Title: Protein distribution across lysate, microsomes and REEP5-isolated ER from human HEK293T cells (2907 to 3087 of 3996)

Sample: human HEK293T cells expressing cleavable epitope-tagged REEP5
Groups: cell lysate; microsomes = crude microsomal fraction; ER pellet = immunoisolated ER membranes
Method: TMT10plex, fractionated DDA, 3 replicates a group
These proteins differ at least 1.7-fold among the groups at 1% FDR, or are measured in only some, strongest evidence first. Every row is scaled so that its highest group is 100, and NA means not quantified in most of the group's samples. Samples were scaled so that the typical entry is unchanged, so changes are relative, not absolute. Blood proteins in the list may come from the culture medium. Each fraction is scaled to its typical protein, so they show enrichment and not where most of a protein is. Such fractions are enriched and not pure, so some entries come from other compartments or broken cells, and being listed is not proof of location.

Histone-binding protein RBBP4 (RBBP4)	cell lysate = 100, microsomes = 85, ER pellet = 47
cAMP-dependent protein kinase type I-alpha regulatory subunit (PRKAR1A)	cell lysate = 45, microsomes = 62, ER pellet = 100
T-complex protein 1 subunit gamma (CCT3)	cell lysate = 70, microsomes = 100, ER pellet = 47
Poly(A) RNA polymerase, mitochondrial (MTPAP)	cell lysate = 100, microsomes = 43, ER pellet = 97
Ankyrin repeat and MYND domain-containing protein 2 (ANKMY2)	cell lysate = 100, microsomes = 71, ER pellet = 45
Small nuclear ribonucleoprotein Sm D2 (SNRPD2)	cell lysate = 61, microsomes = 100, ER pellet = 35
Large ribosomal subunit protein mL45 (MRPL45)	cell lysate = 100, microsomes = 44, ER pellet = 38
Heat shock factor protein 2 (HSF2)	cell lysate = 100, microsomes = 69, ER pellet = 49
Dual specificity protein kinase CLK3 (CLK3)	cell lysate = 38, microsomes = 100, ER pellet = 57
Protein AATF (AATF)	cell lysate = 36, microsomes = 100, ER pellet = 56
Mediator of RNA polymerase II transcription subunit 8 (MED8)	cell lysate = 73, microsomes = 100, ER pellet = 43
Pre-mRNA-processing factor 6 (PRPF6)	cell lysate = 61, microsomes = 100, ER pellet = 48
Suppressor of SWI4 1 homolog (PPAN)	cell lysate = 38, microsomes = 100, ER pellet = 38
Pre-mRNA-splicing factor ISY1 homolog (ISY1)	cell lysate = 43, microsomes = 100, ER pellet = 47
TATA-binding protein-associated factor 172 (BTAF1)	cell lysate = 98, microsomes = 100, ER pellet = 48
Small ribosomal subunit protein mS23 (MRPS23)	cell lysate = 100, microsomes = 43, ER pellet = 57
Interferon-induced protein with tetratricopeptide repeats 5 (IFIT5)	cell lysate = 100, microsomes = 91, ER pellet = 49
Deubiquitinase OTUD6B (OTUD6B)	cell lysate = 100, microsomes = 72, ER pellet = 47
Glutamine and serine-rich protein 1 (QSER1)	cell lysate = 100, microsomes = 84, ER pellet = 49
Carboxypeptidase E (CPE)	cell lysate = 52, microsomes = 50, ER pellet = 100
Tetratricopeptide repeat protein 1 (TTC1)	cell lysate = 47, microsomes = 63, ER pellet = 100
Thioredoxin-like protein 1 (TXNL1)	cell lysate = 96, microsomes = 100, ER pellet = 49
Chromodomain-helicase-DNA-binding protein 1-like (CHD1L)	cell lysate = 100, microsomes = 73, ER pellet = 43
Intraflagellar transport protein 88 homolog (IFT88)	cell lysate = 100, microsomes = 89, ER pellet = 48
Mitogen-activated protein kinase kinase kinase 7 (MAP3K7)	cell lysate = 100, microsomes = 67, ER pellet = 48
Propionyl-CoA carboxylase beta chain, mitochondrial (PCCB)	cell lysate = 68, microsomes = 42, ER pellet = 100
DNA repair protein complementing XP-C cells (XPC)	cell lysate = 92, microsomes = 100, ER pellet = 51
Protein HEXIM2 (HEXIM2)	cell lysate = 100, microsomes = 88, ER pellet = 45
RalA-binding protein 1 (RALBP1)	cell lysate = 100, microsomes = 71, ER pellet = 49
Uncharacterized protein NKAPD1 (NKAPD1)	cell lysate = 52, microsomes = 100, ER pellet = 38
GTP-binding protein 8 (GTPBP8)	cell lysate = 100, microsomes = 38, ER pellet = 82
Zinc finger CCCH domain-containing protein 15 (ZC3H15)	cell lysate = 100, microsomes = 66, ER pellet = 44
Integrator complex subunit 14 (INTS14)	cell lysate = 98, microsomes = 100, ER pellet = 52
Peptidyl-prolyl cis-trans isomerase-like 1 (PPIL1)	cell lysate = 89, microsomes = 100, ER pellet = 45
Choline transporter-like protein 1 (SLC44A1)	cell lysate = 100, microsomes = 81, ER pellet = 46
Pre-mRNA-processing-splicing factor 8 (PRPF8)	cell lysate = 58, microsomes = 100, ER pellet = 46
Mitochondrial 10-formyltetrahydrofolate dehydrogenase (ALDH1L2)	cell lysate = 100, microsomes = 36, ER pellet = 68
Regulator of nonsense transcripts 1 (UPF1)	cell lysate = 42, microsomes = 100, ER pellet = 61
GPALPP motifs-containing protein 1 (GPALPP1)	cell lysate = 100, microsomes = 68, ER pellet = 49
TSC22 domain family protein 3 (TSC22D3)	cell lysate = 100, microsomes = 77, ER pellet = 37
Ragulator complex protein LAMTOR3 (LAMTOR3)	cell lysate = 46, microsomes = 100, ER pellet = 74
Small ribosomal subunit protein mS34 (MRPS34)	cell lysate = 100, microsomes = 45, ER pellet = 53
Large ribosomal subunit protein mL65 (MRPS30)	cell lysate = 63, microsomes = 47, ER pellet = 100
U3 small nucleolar RNA-associated protein 4 homolog (UTP4)	cell lysate = 79, microsomes = 100, ER pellet = 45
Gamma-tubulin complex component 3 (TUBGCP3)	cell lysate = 61, microsomes = 100, ER pellet = 51
Homeobox protein Hox-D13 (HOXD13)	cell lysate = 44, microsomes = 95, ER pellet = 100
Neuronal calcium sensor 1 (NCS1)	cell lysate = 100, microsomes = 100, ER pellet = 52
Bifunctional arginine demethylase and lysyl-hydroxylase JMJD6 (JMJD6)	cell lysate = 100, microsomes = 69, ER pellet = 50
Mitochondrial import inner membrane translocase subunit TIM44 (TIMM44)	cell lysate = 100, microsomes = 39, ER pellet = 58
Zinc finger protein 286A (ZNF286A)	cell lysate = 41, microsomes = 98, ER pellet = 100
DNA-binding protein SATB2 (SATB2)	cell lysate = 100, microsomes = 56, ER pellet = 50
Endoribonuclease LACTB2 (LACTB2)	cell lysate = 50, microsomes = 50, ER pellet = 100
Adenylosuccinate lyase (ADSL)	cell lysate = 100, microsomes = 74, ER pellet = 50
Paired amphipathic helix protein Sin3a (SIN3A)	cell lysate = 94, microsomes = 100, ER pellet = 51
Translation factor GUF1, mitochondrial (GUF1)	cell lysate = 100, microsomes = 77, ER pellet = 42
Prefoldin subunit 1 (PFDN1)	cell lysate = 42, microsomes = 61, ER pellet = 100
Peptidyl-prolyl cis-trans isomerase FKBP5 (FKBP5)	cell lysate = 100, microsomes = 77, ER pellet = 48
ATP-binding cassette sub-family F member 2 (ABCF2)	cell lysate = 100, microsomes = 62, ER pellet = 46
Lysine-specific demethylase 4A (KDM4A)	cell lysate = 59, microsomes = 47, ER pellet = 100
Poly(A) polymerase alpha (PAPOLA)	cell lysate = 54, microsomes = 49, ER pellet = 100
Acidic leucine-rich nuclear phosphoprotein 32 family member B (ANP32B)	cell lysate = 100, microsomes = 60, ER pellet = 42
Protein NPAT (NPAT)	cell lysate = 37, microsomes = 100, ER pellet = 40
Branched-chain-amino-acid aminotransferase, mitochondrial (BCAT2)	cell lysate = 100, microsomes = 44, ER pellet = 94
Serine/threonine-protein phosphatase 4 catalytic subunit (PPP4C)	cell lysate = 100, microsomes = 73, ER pellet = 48
2-oxoglutarate dehydrogenase-like, mitochondrial (OGDHL)	cell lysate = 100, microsomes = 47, ER pellet = 51
Pre-mRNA-processing factor 17 (CDC40)	cell lysate = 42, microsomes = 100, ER pellet = 61
NADPH:adrenodoxin oxidoreductase, mitochondrial (FDXR)	cell lysate = 100, microsomes = 41, ER pellet = 71
28S rRNA (cytosine-C(5))-methyltransferase (NSUN5)	cell lysate = 90, microsomes = 100, ER pellet = 48
DNA-directed RNA polymerase III subunit RPC6 (POLR3F)	cell lysate = 86, microsomes = 100, ER pellet = 42
E3 SUMO-protein ligase PIAS1 (PIAS1)	cell lysate = 66, microsomes = 100, ER pellet = 41
Alanine--tRNA ligase, cytoplasmic (AARS1)	cell lysate = 100, microsomes = 72, ER pellet = 49
Serine hydroxymethyltransferase, mitochondrial (SHMT2)	cell lysate = 100, microsomes = 42, ER pellet = 54
Anaphase-promoting complex subunit 5 (ANAPC5)	cell lysate = 40, microsomes = 100, ER pellet = 58
Protein TANC1 (TANC1)	cell lysate = 55, microsomes = 46, ER pellet = 100
FAS-associated death domain protein (FADD)	cell lysate = 49, microsomes = 44, ER pellet = 100
Oxygen-dependent coproporphyrinogen-III oxidase, mitochondrial (CPOX)	cell lysate = 86, microsomes = 45, ER pellet = 100
F-actin-capping protein subunit alpha-1 (CAPZA1)	cell lysate = 84, microsomes = 100, ER pellet = 45
Electron transfer flavoprotein subunit beta (ETFB)	cell lysate = 100, microsomes = 46, ER pellet = 80
Pre-mRNA-splicing factor 18 (PRPF18)	cell lysate = 100, microsomes = 82, ER pellet = 43
Ubiquitin-like modifier-activating enzyme ATG7 (ATG7)	cell lysate = 100, microsomes = 73, ER pellet = 48
Bifunctional glutamate/proline--tRNA ligase (EPRS1)	cell lysate = 71, microsomes = 100, ER pellet = 44
Trafficking protein particle complex subunit 12 (TRAPPC12)	cell lysate = 68, microsomes = 48, ER pellet = 100
Butyrophilin subfamily 2 member A2 (BTN2A2)	cell lysate = 47, microsomes = 47, ER pellet = 100
SLIT-ROBO Rho GTPase-activating protein 3 (SRGAP3)	cell lysate = 100, microsomes = 71, ER pellet = 42
Protein KRI1 homolog (KRI1)	cell lysate = 43, microsomes = 100, ER pellet = 47
ATP-dependent DNA helicase Q5 (RECQL5)	cell lysate = 84, microsomes = 100, ER pellet = 43
Sodium/potassium-transporting ATPase subunit alpha-1 (ATP1A1)	cell lysate = 32, microsomes = 82, ER pellet = 100
BCL2/adenovirus E1B 19 kDa protein-interacting protein 2 (BNIP2)	cell lysate = 100, microsomes = 45, ER pellet = 60
Bcl-2-associated transcription factor 1 (BCLAF1)	cell lysate = 53, microsomes = 100, ER pellet = 33
Vinculin (VCL)	cell lysate = 96, microsomes = 100, ER pellet = 47
DNA-directed RNA polymerase III subunit RPC1 (POLR3A)	cell lysate = 90, microsomes = 100, ER pellet = 52
Calpain-7 (CAPN7)	cell lysate = 100, microsomes = 65, ER pellet = 43
Exocyst complex component 8 (EXOC8)	cell lysate = 100, microsomes = 91, ER pellet = 52
Microfibrillar-associated protein 1 (MFAP1)	cell lysate = 97, microsomes = 100, ER pellet = 45
Ubiquitin-like modifier-activating enzyme 5 (UBA5)	cell lysate = 100, microsomes = 77, ER pellet = 47
Zinc finger CCHC domain-containing protein 17 (ZCCHC17)	cell lysate = 42, microsomes = 76, ER pellet = 100
Mothers against decapentaplegic homolog 1 (SMAD1)	cell lysate = 100, microsomes = 64, ER pellet = 45
U4/U6 small nuclear ribonucleoprotein Prp31 (PRPF31)	cell lysate = 87, microsomes = 100, ER pellet = 46
Peptide chain release factor 1, mitochondrial (MTRF1)	cell lysate = 100, microsomes = 50, ER pellet = 45
Caspase-3 (CASP3)	cell lysate = 100, microsomes = 81, ER pellet = 48
Syntaxin-3 (STX3)	cell lysate = 36, microsomes = 100, ER pellet = 64
Succinate--CoA ligase [ADP/GDP-forming] subunit alpha, mitochondrial (SUCLG1)	cell lysate = 100, microsomes = 44, ER pellet = 73
Small ribosomal subunit protein uS15m (MRPS15)	cell lysate = 100, microsomes = 52, ER pellet = 43
Mitotic deacetylase-associated SANT domain protein (MIDEAS)	cell lysate = 100, microsomes = 74, ER pellet = 48
Rac GTPase-activating protein 1 (RACGAP1)	cell lysate = 100, microsomes = 60, ER pellet = 49
Rab-like protein 6 (RABL6)	cell lysate = 100, microsomes = 59, ER pellet = 47
Pyruvate dehydrogenase phosphatase regulatory subunit, mitochondrial (PDPR)	cell lysate = 85, microsomes = 49, ER pellet = 100
CCR4-NOT transcription complex subunit 10 (CNOT10)	cell lysate = 100, microsomes = 90, ER pellet = 50
TCF3 fusion partner (TFPT)	cell lysate = 95, microsomes = 100, ER pellet = 47
E3 ubiquitin-protein ligase TRIM33 (TRIM33)	cell lysate = 100, microsomes = 57, ER pellet = 46
tRNA N6-adenosine threonylcarbamoyltransferase, mitochondrial (OSGEPL1)	cell lysate = 100, microsomes = 42, ER pellet = 47
Zinc finger protein 70 (ZNF70)	cell lysate = 41, microsomes = 90, ER pellet = 100
Heterogeneous nuclear ribonucleoprotein L (HNRNPL)	cell lysate = 96, microsomes = 100, ER pellet = 41
Ubiquitin thioesterase ZRANB1 (ZRANB1)	cell lysate = 100, microsomes = 81, ER pellet = 38
Protein ZNRD2 (ZNRD2)	cell lysate = 86, microsomes = 100, ER pellet = 50
Poly [ADP-ribose] polymerase 1 (PARP1)	cell lysate = 100, microsomes = 74, ER pellet = 48
Nuclear pore complex protein Nup205 (NUP205)	cell lysate = 44, microsomes = 45, ER pellet = 100
Centriolar coiled-coil protein of 110 kDa (CCP110)	cell lysate = 51, microsomes = 100, ER pellet = 80
PHD finger protein 20-like protein 1 (PHF20L1)	cell lysate = 89, microsomes = 100, ER pellet = 50
Myelin regulatory factor (MYRF)	cell lysate = 93, microsomes = 100, ER pellet = 47
Protein FAM171B (FAM171B)	cell lysate = 36, microsomes = 100, ER pellet = NA
AMP deaminase 2 (AMPD2)	cell lysate = 100, microsomes = 65, ER pellet = 41
Ran-binding protein 3 (RANBP3)	cell lysate = 100, microsomes = 61, ER pellet = 51
BCL-6 corepressor-like protein 1 (BCORL1)	cell lysate = 47, microsomes = 53, ER pellet = 100
E3 ubiquitin-protein ligase BRE1A (RNF20)	cell lysate = 100, microsomes = 54, ER pellet = 47
Phospholipase D2 (PLD2)	cell lysate = 47, microsomes = 60, ER pellet = 100
TBC1 domain family member 2B (TBC1D2B)	cell lysate = 68, microsomes = 50, ER pellet = 100
LINE-1 retrotransposable element ORF1 protein (L1RE1)	cell lysate = 43, microsomes = 100, ER pellet = 90
Histone acetyltransferase KAT2A (KAT2A)	cell lysate = 52, microsomes = 58, ER pellet = 100
Protein NDRG2 (NDRG2)	cell lysate = 52, microsomes = 40, ER pellet = 100
Secretory carrier-associated membrane protein 4 (SCAMP4)	cell lysate = 49, microsomes = 93, ER pellet = 100
ELKS/Rab6-interacting/CAST family member 1 (ERC1)	cell lysate = 100, microsomes = 68, ER pellet = 49
REST corepressor 3 (RCOR3)	cell lysate = 100, microsomes = 72, ER pellet = 46
Small ribosomal subunit protein uS15 (RPS13)	cell lysate = 38, microsomes = 100, ER pellet = 66
Endophilin-B1 (SH3GLB1)	cell lysate = 59, microsomes = 46, ER pellet = 100
Coiled-coil domain-containing protein 186 (CCDC186)	cell lysate = 100, microsomes = 78, ER pellet = 52
Farnesyl pyrophosphate synthase (FDPS)	cell lysate = 100, microsomes = 72, ER pellet = 50
Inorganic pyrophosphatase 2, mitochondrial (PPA2)	cell lysate = 100, microsomes = 61, ER pellet = 50
WD repeat and HMG-box DNA-binding protein 1 (WDHD1)	cell lysate = 100, microsomes = 65, ER pellet = 49
Twinfilin-1 (TWF1)	cell lysate = 100, microsomes = 76, ER pellet = 45
Protein FAM118B (FAM118B)	cell lysate = 100, microsomes = 55, ER pellet = 48
Probable helicase with zinc finger domain (HELZ)	cell lysate = 44, microsomes = 100, ER pellet = 52
Microtubule-actin cross-linking factor 1, isoforms 1/2/3/4/5 (MACF1)	cell lysate = 100, microsomes = 73, ER pellet = 48
DNA topoisomerase 2-alpha (TOP2A)	cell lysate = 100, microsomes = 82, ER pellet = 48
DNA-directed RNA polymerases I, II, and III subunit RPABC1 (POLR2E)	cell lysate = 100, microsomes = 97, ER pellet = 50
RRP12-like protein (RRP12)	cell lysate = 39, microsomes = 100, ER pellet = 65
Methylmalonate-semialdehyde/malonate-semialdehyde dehydrogenase [acylating], mitochondrial (ALDH6A1)	cell lysate = 93, microsomes = 43, ER pellet = 100
Ubiquitin carboxyl-terminal hydrolase 14 (USP14)	cell lysate = 100, microsomes = 81, ER pellet = 50
B-cell lymphoma/leukemia 10 (BCL10)	cell lysate = 100, microsomes = 65, ER pellet = 50
Dynamin-1 (DNM1)	cell lysate = 100, microsomes = 61, ER pellet = 50
Small ribosomal subunit protein uS2m (MRPS2)	cell lysate = 100, microsomes = 44, ER pellet = 44
Cell division cycle protein 16 homolog (CDC16)	cell lysate = 67, microsomes = 100, ER pellet = 52
Transcription termination factor 1 (TTF1)	cell lysate = 40, microsomes = 100, ER pellet = 60
Ferritin light chain (FTL)	cell lysate = 42, microsomes = 100, ER pellet = 74
Charged multivesicular body protein 1b (CHMP1B)	cell lysate = 40, microsomes = 50, ER pellet = 100
E3 ubiquitin-protein ligase PDZRN3 (PDZRN3)	cell lysate = 57, microsomes = 48, ER pellet = 100
Liprin-alpha-1 (PPFIA1)	cell lysate = 100, microsomes = 74, ER pellet = 48
Telomeric repeat-binding factor 2-interacting protein 1 (TERF2IP)	cell lysate = 100, microsomes = 66, ER pellet = 51
Thioredoxin domain-containing protein 17 (TXNDC17)	cell lysate = 100, microsomes = 74, ER pellet = 50
Serine/threonine-protein phosphatase 2A 56 kDa regulatory subunit delta isoform (PPP2R5D)	cell lysate = 100, microsomes = 80, ER pellet = 47
Developmentally-regulated GTP-binding protein 1 (DRG1)	cell lysate = 100, microsomes = 79, ER pellet = 49
3-mercaptopyruvate sulfurtransferase (MPST)	cell lysate = 100, microsomes = 78, ER pellet = 51
Lysosome-associated membrane glycoprotein 1 (LAMP1)	cell lysate = 50, microsomes = 100, ER pellet = 95
Nitric oxide synthase-interacting protein (NOSIP)	cell lysate = 100, microsomes = 86, ER pellet = 52
Atypical kinase COQ8B, mitochondrial (COQ8B)	cell lysate = 60, microsomes = 45, ER pellet = 100
RNA-binding region-containing protein 3 (RNPC3)	cell lysate = 67, microsomes = 100, ER pellet = 46
Unconventional myosin-Ib (MYO1B)	cell lysate = 39, microsomes = 100, ER pellet = 39
Fanconi anemia group D2 protein (FANCD2)	cell lysate = 100, microsomes = 69, ER pellet = 49
Calcium/calmodulin-dependent protein kinase type II subunit delta (CAMK2D)	cell lysate = 100, microsomes = 83, ER pellet = 45
mRNA export factor RAE1 (RAE1)	cell lysate = 46, microsomes = 96, ER pellet = 100
Nucleolar protein 14 (NOP14)	cell lysate = 58, microsomes = 100, ER pellet = 43
Calcium/calmodulin-dependent protein kinase type II subunit gamma (CAMK2G)	cell lysate = 100, microsomes = 84, ER pellet = 46
CREB-regulated transcription coactivator 3 (CRTC3)	cell lysate = 41, microsomes = 100, ER pellet = 45
DNA replication complex GINS protein PSF1 (GINS1)	cell lysate = 100, microsomes = 66, ER pellet = 49
SHC SH2 domain-binding protein 1 (SHCBP1)	cell lysate = 100, microsomes = 89, ER pellet = 47
Adapter SH3BGRL (SH3BGRL)	cell lysate = 100, microsomes = 58, ER pellet = 47
Rho-associated protein kinase 1 (ROCK1)	cell lysate = 100, microsomes = 83, ER pellet = 51
Probable ATP-dependent RNA helicase DDX27 (DDX27)	cell lysate = 41, microsomes = 100, ER pellet = 59
Deoxyribose-phosphate aldolase (DERA)	cell lysate = 52, microsomes = 94, ER pellet = 100
Transducin-like enhancer protein 3 (TLE3)	cell lysate = 100, microsomes = 74, ER pellet = 54
Enoyl-CoA delta isomerase 1, mitochondrial (ECI1)	cell lysate = 100, microsomes = 43, ER pellet = 51